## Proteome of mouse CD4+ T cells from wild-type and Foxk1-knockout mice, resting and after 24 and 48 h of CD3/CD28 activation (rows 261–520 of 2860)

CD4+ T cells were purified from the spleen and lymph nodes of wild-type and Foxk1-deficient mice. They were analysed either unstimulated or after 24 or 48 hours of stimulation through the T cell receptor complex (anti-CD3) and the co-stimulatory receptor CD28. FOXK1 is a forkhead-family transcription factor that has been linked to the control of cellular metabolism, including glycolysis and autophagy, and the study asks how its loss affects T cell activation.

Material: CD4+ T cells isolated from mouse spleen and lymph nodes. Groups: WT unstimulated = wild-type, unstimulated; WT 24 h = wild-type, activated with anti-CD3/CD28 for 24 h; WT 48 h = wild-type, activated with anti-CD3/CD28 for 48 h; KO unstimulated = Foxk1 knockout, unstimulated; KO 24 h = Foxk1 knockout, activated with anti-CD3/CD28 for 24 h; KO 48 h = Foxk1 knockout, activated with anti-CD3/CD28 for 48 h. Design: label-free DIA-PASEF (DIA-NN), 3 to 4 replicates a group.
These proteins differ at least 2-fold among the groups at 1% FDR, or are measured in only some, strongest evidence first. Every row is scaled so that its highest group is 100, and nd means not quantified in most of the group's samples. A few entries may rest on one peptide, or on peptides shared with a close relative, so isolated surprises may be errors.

symbol	protein_name	WT unstimulated	WT 24 h	WT 48 h	KO unstimulated	KO 24 h	KO 48 h
Orc1	Origin recognition complex subunit 1	32	70	99	25	62	100
Nip7	60S ribosome subunit biogenesis protein NIP7 homolog	15	75	93	15	61	100
Aldh2	Aldehyde dehydrogenase, mitochondrial	65	31	22	100	43	37
Timeless	Protein timeless homolog	32	79	95	28	80	100
Ephx1	Epoxide hydrolase 1	85	48	26	100	61	30
Sord	Sorbitol dehydrogenase	77	31	16	100	37	19
Hmmr	Hyaluronan mediated motility receptor	11	31	100	nd	19	77
Dnmt1	DNA (cytosine-5)-methyltransferase 1	38	75	100	31	55	99
Ptp4a1	Protein tyrosine phosphatase type IVA 1	100	nd	3	55	nd	nd
Mdh1	Malate dehydrogenase, cytoplasmic	100	54	21	94	63	28
Gimap7	GTPase, IMAP family member 7	100	53	24	88	52	30
Anxa6	Annexin A6	92	52	28	100	59	37
Slc7a1	High affinity cationic amino acid transporter 1	10	65	84	21	50	100
Samhd1	Deoxynucleoside triphosphate triphosphohydrolase SAMHD1	100	55	25	90	69	37
Tnfaip8l2	Tumor necrosis factor alpha-induced protein 8-like protein 2	100	30	13	80	34	16
Tm6sf1	Transmembrane 6 superfamily member 1	57	17	nd	100	38	13
H1-1	Histone H1.1	72	27	23	100	31	20
Abcf2	ATP-binding cassette sub-family F member 2	35	81	100	29	68	97
Myl1	Myosin light chain 1/3, skeletal muscle isoform	15	6	1	100	34	11
Nap1l1	Nucleosome assembly protein 1-like 1	21	80	87	23	70	100
Cald1	Caldesmon 1	67	18	8	100	29	11
Gart	Trifunctional purine biosynthetic protein adenosine-3	32	74	92	30	67	100
Actn1	Alpha-actinin-1	100	61	29	90	64	36
Ddx3x	ATP-dependent RNA helicase DDX3X	36	77	100	31	67	90
Mcm7	DNA replication licensing factor MCM7	31	85	92	34	79	100
Kpna3	Importin subunit alpha-4	26	75	100	34	64	92
Dtl	Denticleless protein homolog	7	100	80	16	70	89
Spc25	Kinetochore protein Spc25	14	49	100	nd	23	80
Ftsj3	pre-rRNA 2'-O-ribose RNA methyltransferase FTSJ3	30	70	100	32	62	86
Sorbs2	Sorbin and SH3 domain-containing protein 2	54	15	5	100	26	8
Prdx5	Peroxiredoxin-5, mitochondrial	70	45	23	100	56	26
Phf1	PHD finger protein 1	88	30	14	100	37	14
Ctsa	Lysosomal protective protein	81	42	26	100	46	29
Nfia	Nuclear factor 1 A-type	100	34	17	76	29	12
Mndal	Myeloid cell nuclear differentiation antigen-like protein	100	34	24	94	47	30
Mat2a	S-adenosylmethionine synthase isoform type-2	33	80	100	30	75	99
Scml4	Sex comb on midleg-like protein 4	100	31	13	90	34	17
Tex30	Testis-expressed protein 30	27	67	100	25	51	92
Fgg	Fibrinogen gamma chain	65	40	17	100	54	21
Cnp	2',3'-cyclic-nucleotide 3'-phosphodiesterase	94	53	31	100	63	35
Arsb	Arylsulfatase B	79	36	21	100	37	19
Ppa1	Inorganic pyrophosphatase	33	74	100	25	71	89
Smc4	Structural maintenance of chromosomes protein 4	30	53	100	30	41	89
Shmt1	Serine hydroxymethyltransferase, cytosolic	33	92	100	23	66	100
Nsd2	Histone-lysine N-methyltransferase NSD2	31	57	100	26	43	97
Ifit3	Interferon-induced protein with tetratricopeptide repeats 3	99	40	nd	100	41	14
Mcm3	DNA replication licensing factor MCM3	33	93	91	30	79	100
Myadm	Myeloid-associated differentiation marker	57	12	nd	100	28	9
Dguok	Deoxyguanosine kinase, mitochondrial	79	51	13	100	52	19
Pgam1	Phosphoglycerate mutase 1	31	60	100	27	49	82
Gimap4	GTPase IMAP family member 4	100	54	24	97	49	25
Dlgap5	Disks large-associated protein 5	14	88	89	23	67	100
Hspbp1	Hsp70-binding protein 1	18	94	93	36	76	100
Aurkb	Aurora kinase B	16	56	95	13	39	100
Marcksl1	MARCKS-related protein	21	95	100	20	64	96
Ampd3	AMP deaminase 3	100	48	25	100	60	27
Atp2a1	Sarcoplasmic/endoplasmic reticulum calcium ATPase 1	19	7	1	100	44	21
Col6a3	Collagen, type VI, alpha 3	66	25	9	100	38	14
Pa2g4	Proliferation-associated protein 2G4	35	77	98	28	63	100
Tmc5	Transmembrane channel-like protein 5	7	75	18	8	100	nd
Ncapg2	Condensin-2 complex subunit G2	23	52	88	28	41	100
Dnph1	5-hydroxymethyl-dUMP N-hydrolase	23	44	100	21	42	92
Ldb3	LIM domain-binding protein 3	21	5	2	100	12	4
Espl1	Separin	nd	53	100	15	32	86
Trim34a	E3 ubiquitin-protein ligase TRIM34A	100	39	24	81	44	28
Nop53	Ribosome biogenesis protein NOP53	31	89	100	31	80	97
Gbp8	Guanylate-binding protein 8	100	62	23	94	76	27
Irf9	Interferon regulatory factor 9	100	43	21	74	50	21
Slfn2	Schlafen family member 2	22	100	64	27	74	60
Gmfg	Glia maturation factor gamma	92	42	14	100	36	19
Dffa	DNA fragmentation factor subunit alpha	100	47	25	85	42	24
Nfat5	Nuclear factor of activated T-cells 5	27	66	100	31	62	85
Ddias	DNA damage-induced apoptosis suppressor protein	78	34	17	100	33	13
Acot2	Acyl-coenzyme A thioesterase 2, mitochondrial	100	52	25	91	64	29
Tpm1	Tropomyosin alpha-1 chain	15	5	3	100	26	6
H3-5/H3c1/H3c2/…	Histone H3.3C	86	35	21	100	45	20
Etf1	Eukaryotic peptide chain release factor subunit 1	40	79	97	29	62	100
Sri	Sorcin	100	47	20	81	48	30
Samsn1	SAM domain-containing protein SAMSN-1	20	43	100	22	46	83
Rgs14	Regulator of G-protein signaling 14	100	44	26	89	50	27
Clasp1	CLIP-associating protein 1	31	62	100	34	57	96
Gstm1	Glutathione S-transferase Mu 1	73	36	21	100	56	33
Lbr	Delta(14)-sterol reductase LBR	100	46	28	99	53	29
Acyp1	Acylphosphatase-1	85	55	24	100	57	29
Selenbp1	Methanethiol oxidase	67	30	23	100	35	21
H2-Ab1	H-2 class II histocompatibility antigen, A beta chain	69	38	17	100	68	33
Junb	Transcription factor JunB	25	63	100	25	60	95
Akr1c18	Aldo-keto reductase family 1 member C18	17	62	69	27	100	81
Rab32	Ras-related protein Rab-32	72	38	23	100	52	32
Fgd3	FYVE, RhoGEF and PH domain-containing protein 3	100	32	25	77	37	26
Syk	Tyrosine-protein kinase SYK	56	12	9	100	21	9
Vwf	von Willebrand factor	89	34	19	100	32	20
Mettl7a1	Methyltransferase-like 7A1	82	29	nd	100	30	14
Kif2c	Kinesin-like protein KIF2C	19	33	92	21	25	100
Vwa5a	von Willebrand factor A domain-containing protein 5A	100	54	29	96	59	36
Tor1aip1	Torsin-1A-interacting protein 1	91	52	30	100	53	33
Cdc123	Translation initiation factor eIF2 assembly protein	22	73	100	18	66	95
Eef1g	Elongation factor 1-gamma	31	85	100	30	75	96
Cip2a	Protein CIP2A	20	33	100	17	26	90
Macroh2a2	Core histone macro-H2A.2	58	19	7	100	21	18
Ca2	Carbonic anhydrase 2	52	20	11	100	34	15
Oas3	2'-5'-oligoadenylate synthase 3	100	40	20	94	46	23
Myl11	Myosin regulatory light chain 11	15	3	2	100	21	6
Col6a1	Collagen alpha-1(VI) chain	70	25	9	100	38	15
Ttc27	Tetratricopeptide repeat protein 27	31	94	91	41	95	100
Tacc2	Transforming acidic coiled-coil-containing protein 2	22	82	78	33	100	97
Ctps1	CTP synthase 1	38	76	100	29	63	93
Serpinb6	Serpin B6	60	24	22	100	31	26
Aldh4a1	Delta-1-pyrroline-5-carboxylate dehydrogenase, mitochondrial	98	49	23	100	60	28
Rpf2	Ribosome production factor 2 homolog	35	81	100	32	74	96
Cdk2	Cyclin-dependent kinase 2	31	71	95	26	53	100
Dpp4	Dipeptidyl peptidase 4	96	55	31	100	68	34
Isg20	Interferon-stimulated gene 20 kDa protein	100	45	27	89	51	37
Cmas	N-acylneuraminate cytidylyltransferase	100	50	26	100	58	36
Cks1b	Cyclin-dependent kinases regulatory subunit 1	10	28	100	nd	19	76
Srm	Spermidine synthase	30	80	97	25	64	100
Morf4l2	Mortality factor 4-like protein 2	28	87	84	24	63	100
Kng1	Kininogen-1	nd	39	12	nd	100	23
Plekho2	Pleckstrin homology domain-containing family O member 2	88	52	30	100	63	37
Mis18a	Protein Mis18-alpha	11	45	98	nd	19	100
Znf428	Zinc finger protein 428	18	60	100	16	51	83
Rpl19	Large ribosomal subunit protein eL19	30	73	92	27	58	100
Cars1	Cysteine--tRNA ligase, cytoplasmic	31	65	100	29	57	68
Plec	Plectin	78	47	28	100	59	39
Aacs	Acetoacetyl-CoA synthetase	36	78	100	31	67	93
Flvcr1	Choline/ethanolamine transporter FLVCR1	24	65	100	15	57	83
Tmem43	Transmembrane protein 43	85	35	22	100	44	22
Myo1f	Unconventional myosin-If	78	23	nd	100	28	16
Tarbp1	tRNA (guanosine(18)-2'-O)-methyltransferase TARBP1	22	62	93	26	61	100
Cd68	Macrosialin	77	28	11	100	37	19
Crls1	Cardiolipin synthase (CMP-forming)	23	58	100	18	51	85
Ung	Uracil-DNA glycosylase	19	100	30	15	86	47
Pole	DNA polymerase epsilon catalytic subunit A	19	88	89	15	75	100
Acad10	Acyl-CoA dehydrogenase family member 10	98	56	29	100	76	38
Col4a1	Collagen alpha-1(IV) chain	84	26	10	100	27	17
Zfp36l2	mRNA decay activator protein ZFP36L2	38	98	94	27	99	100
Serpinc1	Antithrombin-III	38	49	14	33	100	22
Bles03	UPF0696 protein C11orf68 homolog	100	55	29	95	67	37
Mzb1	Marginal zone B- and B1-cell-specific protein	53	20	10	100	35	11
Nudc	Nuclear migration protein nudC	39	76	100	33	65	87
Acaa2	3-ketoacyl-CoA thiolase, mitochondrial	92	49	32	100	58	41
Mybbp1a	Myb-binding protein 1A	36	80	100	34	68	96
Serpinh1	Serpin H1	63	24	13	100	47	16
Akr1b1	Aldo-keto reductase family 1 member B1	100	62	31	85	57	35
Aldh6a1	Methylmalonate-semialdehyde/malonate-semialdehyde dehydrogenase [acylating], mitochondrial	76	42	19	100	64	38
Vcl	Vinculin	73	27	25	100	37	25
Hmga1	High mobility group protein HMG-I/HMG-Y	83	37	24	100	44	23
Nme3	Nucleoside diphosphate kinase 3	100	56	32	89	59	31
Cnn2	Calponin-2	100	47	24	86	43	29
Nob1	RNA-binding protein NOB1	29	68	100	30	64	89
Fbln1	Fibulin-1	12	60	19	18	100	32
Znf22	Zinc finger protein 22	100	46	25	98	48	26
Mpeg1	Macrophage-expressed gene 1 protein	58	26	nd	100	38	18
Map2k6	Dual specificity mitogen-activated protein kinase kinase 6	100	43	24	66	45	26
Cdk6	Cyclin-dependent kinase 6	28	83	95	29	80	100
Syne2	Nesprin-2	91	34	22	100	41	23
Hexa	Beta-hexosaminidase subunit alpha	67	41	24	100	54	27
Mapre2	Microtubule-associated protein RP/EB family member 2	25	50	100	24	49	74
Flna	Filamin-A	99	49	30	100	53	30
Shpk	Sedoheptulokinase	100	38	23	79	47	22
Naa50	N-alpha-acetyltransferase 50	33	69	100	32	67	83
Paxx	Protein PAXX	100	51	25	100	60	28
Sgsh	Heparan N-sulfatase	87	49	22	100	57	27
Tmem19	Transmembrane protein 19	99	42	10	100	44	20
Zfp512b	Zinc finger protein 512B	100	46	30	90	43	27
Pin1	Peptidyl-prolyl cis-trans isomerase NIMA-interacting 1	26	62	100	23	52	94
Manba	Beta-mannosidase	98	55	29	100	66	32
Shmt2	Serine hydroxymethyltransferase, mitochondrial	33	88	97	29	70	100
H2bc7/H2bc9/H2bc4	Histone H2B type 1-F/J/L	80	48	22	100	50	23
Krt19	Keratin, type I cytoskeletal 19	100	43	13	99	53	17
Arrb1	Beta-arrestin-1	100	45	22	83	43	26
Hgfac	Hepatocyte growth factor activator serine protease	nd	53	17	nd	100	21
Pfn2	Profilin-2	92	52	24	100	58	26
Mdm1	Nuclear protein MDM1	92	44	26	100	52	29
Tnni2	Troponin I, fast skeletal muscle	11	2	nd	100	8	2
Isg15	Ubiquitin-like protein ISG15	67	77	22	100	87	25
Znf330	Zinc finger protein 330	31	63	100	19	44	90
Gfi1	Zinc finger protein Gfi-1	35	77	100	16	56	84
Ddx21	Nucleolar RNA helicase 2	41	83	100	35	66	91
Slbp	Histone RNA hairpin-binding protein	24	100	79	26	75	73
Jchain	Immunoglobulin J chain	100	39	19	82	29	7
Yrdc	Threonylcarbamoyl-AMP synthase	31	65	100	30	62	87
Ablim1	Actin-binding LIM protein 1	100	44	31	94	49	35
Coro1b	Coronin-1B	95	53	35	100	59	34
Selenow	Selenoprotein W	84	47	14	100	42	19
Tgfbi	Transforming growth factor-beta-induced protein ig-h3	80	36	15	100	56	18
Krt7	Keratin, type II cytoskeletal 7	84	32	13	100	50	17
Galk2	N-acetylgalactosamine kinase	100	52	34	87	57	33
Dna2	DNA replication ATP-dependent helicase/nuclease DNA2	nd	52	100	9	51	92
Ctsd	Cathepsin D	71	37	26	100	43	32
Ctsb	Cathepsin B	72	35	46	100	31	37
Pml	Protein PML	79	37	26	100	44	33
Psme3	Proteasome activator complex subunit 3	30	90	100	29	83	91
Bin2	Bridging integrator 2	100	54	33	97	66	43
Fscn1	Fascin	83	40	19	100	54	31
Hspg2	Basement membrane-specific heparan sulfate proteoglycan core protein	68	22	8	100	25	10
Prkd2	Serine/threonine-protein kinase D2	100	58	29	88	53	40
Serpinb6b	NK13	29	40	100	33	31	78
Nufip2	FMR1-interacting protein NUFIP2	27	60	100	25	44	84
Pgghg	Protein-glucosylgalactosylhydroxylysine glucosidase	91	41	26	100	51	29
Nudt16	U8 snoRNA-decapping enzyme	100	46	25	89	56	26
Col6a2	Collagen alpha-2(VI) chain	72	26	11	100	41	15
Caprin1	Caprin-1	29	89	100	29	73	95
Cryl1	Lambda-crystallin homolog	100	52	22	92	61	27
Aamp	Angio-associated migratory protein	33	93	69	30	100	79
H2ac21	Histone H2A type 2-B	84	23	19	100	27	23
Iglc1	Immunoglobulin lambda constant 1	100	29	8	93	30	12
Nsun2	RNA cytosine C(5)-methyltransferase NSUN2	41	84	100	36	74	96
Pmm1	Phosphomannomutase 1	22	91	100	nd	65	65
Ecd	Protein ecdysoneless homolog	32	77	100	24	70	95
Tinagl1	Tubulointerstitial nephritis antigen-like	68	27	12	100	48	18
Repin1	DNA-binding protein REPIN1	19	45	100	25	38	93
Bphl	Serine hydrolase BPHL	98	54	28	100	66	34
Tnxb	Tenascin XB	60	23	13	100	29	16
Arhgdib	Rho GDP-dissociation inhibitor 2	100	45	29	83	49	27
Heatr3	HEAT repeat-containing protein 3	30	72	100	28	54	83
Crmp1	Dihydropyrimidinase-related protein 1	100	46	29	94	61	33
Slc38a2	Sodium-coupled neutral amino acid symporter 2	9	39	100	8	38	73
Usp36	Ubiquitin carboxyl-terminal hydrolase 36	32	79	100	38	60	84
Des	Desmin	57	13	6	100	40	16
Ppm1h	Protein phosphatase 1H	100	53	27	88	58	35
Rnf213	E3 ubiquitin-protein ligase RNF213	100	61	35	95	67	50
Cd36	Platelet glycoprotein 4	75	24	14	100	44	18
Iqgap2	Ras GTPase-activating-like protein IQGAP2	100	50	33	95	52	37
Mcm6	DNA replication licensing factor MCM6	40	90	92	36	80	100
Rdh11	Retinol dehydrogenase 11	26	36	100	27	35	63
Eif2b1	Translation initiation factor eIF2B subunit alpha	37	65	100	32	61	92
Maff	Transcription factor MafF	12	100	53	53	82	75
Ncf1	Neutrophil cytosol factor 1	23	41	77	37	59	100
Mettl5	rRNA N(6)-adenosine-methyltransferase METTL5	32	86	100	28	89	92
Cdv3	Protein CDV3	32	60	100	31	51	85
Esyt2	Extended synaptotagmin-2	100	48	29	91	44	27
Slamf1	Signaling lymphocytic activation molecule	26	100	61	29	97	65
Pip4k2a	Phosphatidylinositol 5-phosphate 4-kinase type-2 alpha	100	59	33	92	61	36
Cd79b	B-cell antigen receptor complex-associated protein beta chain	51	19	nd	100	27	14
Dhx33	ATP-dependent RNA helicase DHX33	39	84	100	32	66	90
Knop1	Lysine-rich nucleolar protein 1	31	78	100	28	60	90
Capn1	Calpain-1 catalytic subunit	100	61	31	78	60	34
Myom2	Myomesin 2	20	7	4	100	33	15
Themis	Protein THEMIS	100	44	38	70	41	24
Pld4	5'-3' exonuclease PLD4	55	13	nd	100	24	15
Zbtb20	Zinc finger and BTB domain-containing protein 20	85	31	20	100	49	15
Alcam	CD166 antigen	28	52	100	35	45	82
Ifi203	Interferon-activable protein 203	91	30	26	100	40	30
Rfc3	Replication factor C subunit 3	37	63	98	36	60	100
Pbk	Lymphokine-activated killer T-cell-originated protein kinase	18	49	100	nd	32	73
Pgm2	Phosphopentomutase	100	59	26	74	61	28
Foxk1	Forkhead box protein K1	100	76	64	50	33	31
Cdca8	Borealin	22	49	100	nd	31	91
Nars1	Asparagine--tRNA ligase, cytoplasmic	37	74	100	33	66	78
Cybc1	Cytochrome b-245 chaperone 1	82	46	25	100	46	26
Kars1	Lysine--tRNA ligase	41	85	100	38	77	91
Gm4951	Interferon-gamma-inducible GTPase Ifgga2 protein	nd	61	73	21	60	100
Nsa2	Ribosome biogenesis protein NSA2 homolog	30	83	100	34	63	92
Ldlr	Low-density lipoprotein receptor	17	46	100	nd	44	74
Nid2	Nidogen-2	74	29	13	100	46	22
Noc3l	Nucleolar complex protein 3 homolog	36	78	100	35	67	91
Pecam1	Platelet endothelial cell adhesion molecule	100	42	22	90	45	29
Stk4	Serine/threonine-protein kinase 4	100	55	32	83	55	35
Jpt2	Jupiter microtubule associated homolog 2	36	65	100	32	51	95